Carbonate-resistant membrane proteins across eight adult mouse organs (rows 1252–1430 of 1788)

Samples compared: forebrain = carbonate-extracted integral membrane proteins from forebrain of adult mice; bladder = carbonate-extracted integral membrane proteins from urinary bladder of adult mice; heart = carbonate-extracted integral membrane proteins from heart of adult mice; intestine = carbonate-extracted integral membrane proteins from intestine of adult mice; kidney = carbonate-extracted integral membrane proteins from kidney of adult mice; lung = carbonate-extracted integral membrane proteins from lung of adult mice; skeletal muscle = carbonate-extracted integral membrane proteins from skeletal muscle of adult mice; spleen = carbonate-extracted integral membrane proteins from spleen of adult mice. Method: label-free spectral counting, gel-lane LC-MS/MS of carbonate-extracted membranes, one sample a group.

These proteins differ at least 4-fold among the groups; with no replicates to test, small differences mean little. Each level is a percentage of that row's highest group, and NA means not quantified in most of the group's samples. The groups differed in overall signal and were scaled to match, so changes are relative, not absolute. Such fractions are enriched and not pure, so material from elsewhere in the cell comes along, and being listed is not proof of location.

Symbol,forebrain,bladder,heart,intestine,kidney,lung,skeletal muscle,spleen
Sco1,23,32,100,73,53,55,10,64
Luc7l2,NA,NA,NA,13,NA,NA,NA,100
Vps33b,8,NA,NA,NA,7,NA,NA,100
Arhgap1,60,83,NA,33,7,77,NA,100
Ncf1,NA,NA,NA,NA,7,5,NA,100
Stxbp3,38,38,NA,13,13,82,21,100
Gcat,8,NA,NA,NA,13,NA,NA,100
Rigi,NA,NA,NA,NA,NA,22,NA,100
Cyp4f13,NA,NA,NA,100,20,NA,NA,NA
Zdhhc13,NA,6,NA,100,NA,NA,NA,24
Lsr,NA,NA,NA,100,27,5,NA,NA
Spcs3,NA,32,20,100,20,44,31,82
Pex3,8,45,30,100,53,49,NA,41
Scamp3,83,26,NA,100,73,77,10,47
Cds1,38,70,NA,100,7,16,NA,6
Fam3d,NA,13,NA,100,7,NA,NA,NA
Pex11b,45,58,70,100,80,60,21,59
Lap3,76,39,NA,54,100,28,21,41
Igf1r,8,NA,NA,NA,100,50,NA,NA
Cyp27a1,NA,45,20,54,100,33,95,6
Prom1,8,NA,NA,NA,100,NA,NA,NA
Shmt2,NA,84,NA,NA,100,11,NA,47
Gpc4,68,77,10,60,100,39,21,6
Erp44,23,39,10,13,100,66,11,6
Atp6v0c,91,19,20,34,100,33,21,71
Npr1,NA,6,NA,NA,NA,100,NA,NA
Myzap,NA,6,NA,NA,NA,100,NA,NA
Col4a1,NA,71,10,NA,7,100,32,24
Sts,NA,39,NA,20,NA,100,53,48
Plg,NA,32,30,NA,NA,100,NA,6
Samhd1,NA,26,NA,7,NA,100,NA,77
Myl6,23,97,51,54,74,100,21,89
Col4a2,NA,84,20,13,20,100,53,30
Them6,100,39,41,7,14,56,75,60
Septin6,100,13,NA,NA,NA,NA,NA,12
Kalrn,100,NA,NA,7,7,11,NA,42
Sema4a,100,NA,NA,20,NA,34,NA,18
Ccny,100,33,10,27,27,28,11,36
Ap3b2,100,NA,NA,NA,NA,NA,NA,6
Slc25a25,100,NA,NA,14,34,11,NA,12
Tmx4,100,20,41,7,NA,34,32,6
Csnk1g3,100,7,NA,61,47,34,NA,42
Rap2a,100,7,NA,7,NA,22,NA,6
Kank2,NA,100,NA,NA,NA,74,NA,12
Adh7,16,100,NA,NA,7,6,11,6
Plcb4,NA,100,NA,NA,NA,23,NA,NA
Dstn,24,100,NA,28,21,63,NA,25
Nrp2,47,100,NA,7,NA,NA,NA,6
Tes,NA,100,NA,49,7,6,NA,67
Micu1,63,100,10,49,48,74,44,37
Sorbs1,NA,100,52,NA,7,6,NA,6
Rpl18a,24,100,21,76,69,46,44,43
junctin,NA,NA,21,NA,NA,NA,100,NA
Rps13,48,68,21,49,42,29,100,94
Abca9,NA,47,11,7,NA,29,100,81
Pdpr,8,NA,NA,7,NA,NA,100,NA
Pals2,72,34,21,NA,35,12,56,100
Ppox,40,82,53,14,14,47,NA,100
Cd14,NA,14,NA,NA,NA,41,11,100
Rars1,NA,54,NA,7,NA,35,NA,100
Nop56,NA,7,NA,NA,NA,NA,NA,100
Fbl,NA,61,NA,28,NA,17,NA,100
Pirb,NA,NA,NA,NA,NA,12,NA,100
Coro1b,72,61,NA,42,21,41,NA,100
Dpy19l1,32,20,NA,14,NA,12,NA,100
Cpm,97,7,NA,NA,92,100,NA,69
Crip2,57,27,65,21,28,100,11,69
Pigk,32,27,11,100,43,53,34,38
Vmp1,40,14,NA,100,43,47,56,25
H2-T23,NA,7,NA,100,7,41,NA,44
Abcc10,NA,NA,NA,100,21,NA,NA,6
Igsf3,8,NA,NA,100,NA,NA,NA,NA
Nt5c3a,16,14,65,36,100,18,34,19
Acp6,8,7,22,NA,100,18,23,NA
Rida,8,NA,NA,NA,100,NA,NA,NA
Gcdh,16,21,22,NA,100,18,34,NA
Slc22a5,NA,NA,NA,22,100,NA,NA,NA
Eps8,NA,NA,NA,7,100,NA,NA,6
Ptprk,NA,NA,NA,43,100,6,NA,NA
Dnajb11,41,28,11,65,100,30,45,19
Clcc1,NA,69,NA,72,100,65,23,44
Armc10,100,85,100,66,88,85,12,98
Tuba1a,100,28,11,22,15,24,12,26
Acot7,100,21,NA,NA,NA,24,NA,NA
Rab39b,100,NA,NA,NA,NA,NA,NA,7
Dgke,100,7,NA,NA,NA,12,NA,13
Mblac2,100,21,11,NA,15,6,NA,NA
Slc38a3,100,NA,11,NA,7,NA,NA,33
Pi4k2a,100,35,11,59,81,91,23,52
Gnb4,100,28,NA,NA,7,18,NA,26
Ywhaq,100,42,11,22,29,55,23,20
Cd200,100,28,44,22,29,79,35,59
Slc4a8,100,NA,NA,NA,NA,NA,NA,7
Lmtk3,100,NA,NA,NA,NA,NA,NA,7
Mark2,100,21,NA,22,NA,12,NA,20
Olfm1,100,7,NA,NA,NA,6,NA,NA
Ttyh3,100,NA,NA,15,NA,6,NA,20
Phactr1,100,NA,NA,NA,NA,12,NA,NA
Plxnc1,100,7,NA,NA,NA,12,NA,33
Slc2a4,NA,42,100,7,7,6,93,NA
Timm9,58,21,100,22,44,12,12,33
Hsdl2,NA,64,100,7,7,6,23,NA
Pxmp2,NA,7,100,37,59,30,12,NA
Popdc2,NA,57,100,NA,NA,NA,23,NA
Myadm,67,99,100,81,15,91,46,85
Mtatp8,33,21,100,22,37,12,46,20
Higd1a,17,14,100,22,22,12,58,20
Ndufv3,42,50,100,29,51,24,81,33
Cox15,25,21,100,66,88,36,35,46
Cav3,NA,7,100,NA,NA,6,58,NA
Timm21,NA,14,100,15,44,12,12,46
Fabp3,NA,NA,100,NA,7,NA,35,NA
Rhd,NA,NA,100,NA,NA,61,12,59
Dpt,NA,100,NA,7,NA,12,82,NA
Rpl10a,42,100,11,60,37,43,47,85
Naalad2,NA,100,90,45,22,49,70,46
Lta4h,8,100,NA,52,15,92,NA,99
Abce1,17,100,11,22,7,37,12,72
Rps17,17,80,23,53,23,12,12,100
Rack1,26,58,NA,45,15,50,NA,100
Adam17,NA,44,NA,76,23,68,12,100
Lims1,NA,94,11,23,15,93,12,100
Raly,NA,7,NA,NA,NA,NA,NA,100
Ighd,NA,NA,NA,NA,NA,19,NA,100
Ran,60,44,NA,68,23,50,12,100
Septin9,77,58,11,23,8,37,NA,100
Tagln2,NA,22,NA,8,60,100,NA,47
Vwa5a,9,80,NA,NA,NA,100,NA,40
Tns2,NA,36,23,NA,NA,100,12,60
Soat1,9,22,NA,38,30,100,NA,60
Tjp2,77,36,11,46,8,100,NA,7
Pgs1,52,29,11,23,15,100,NA,13
Icam2,NA,22,69,15,15,100,12,40
Dock9,43,NA,NA,NA,NA,100,12,NA
Sec11a,9,66,46,99,60,100,72,87
C1galt1,NA,7,NA,100,NA,NA,NA,7
Spint1,NA,15,NA,100,NA,NA,NA,NA
Adck5,NA,37,12,100,92,6,NA,14
Acbd5,44,44,12,100,61,51,12,48
Snap23,26,30,58,100,92,63,24,88
Scfd1,35,74,NA,100,23,70,NA,20
Kdelr2,NA,44,12,100,23,19,NA,27
Ufsp2,9,52,12,100,46,19,12,68
Rusf1,17,37,NA,100,46,76,NA,61
H2-Eb1,NA,22,NA,100,NA,51,NA,95
Stx8,44,44,12,100,54,44,36,82
Atp2c1,96,81,NA,100,31,19,NA,88
Cxadr,44,15,35,100,15,82,NA,14
Rab1b,96,30,93,100,84,70,61,20
Prkcsh,61,59,NA,NA,100,57,12,NA
Ugt2b38,NA,NA,NA,23,100,NA,NA,NA
Gramd1b,61,NA,NA,85,100,6,NA,7
Scp2,9,30,47,62,100,96,12,20
Itpr2,9,NA,12,39,100,19,61,89
Ghdc,NA,37,12,54,100,25,12,14
Gpx1,26,45,12,23,100,96,NA,61
Clic1,NA,37,NA,15,100,45,NA,68
Tmem176b,NA,7,NA,46,100,45,NA,48
Aco1,NA,82,12,46,100,19,NA,27
Ca14,44,NA,35,NA,100,45,24,NA
Ppib,53,59,12,39,100,45,NA,61
Iyd,NA,NA,NA,85,100,19,NA,7
Clpb,9,7,82,NA,100,NA,NA,NA
Mospd1,NA,8,24,16,8,7,100,14
Acadsb,63,53,48,NA,16,59,100,NA
Pdp1,18,NA,NA,NA,NA,NA,100,NA
Vldlr,9,NA,60,NA,NA,NA,100,NA
Tmed1,NA,31,36,24,32,20,100,7
Creld1,45,53,48,16,39,26,100,21
Pccb,81,46,36,NA,55,46,100,7
C2cd2,NA,31,12,NA,24,33,100,21
Mgl2,NA,61,24,40,16,72,100,21
Pdlim3,NA,100,NA,8,NA,NA,13,NA
P2rx1,NA,100,NA,32,8,7,NA,21
Nedd4,9,100,NA,NA,8,79,NA,35
Acads,NA,100,97,NA,64,13,76,NA
Kpnb1,100,100,NA,24,NA,79,13,78
Palld,NA,100,NA,NA,NA,13,NA,21
Ppp2cb,100,39,NA,NA,8,46,13,21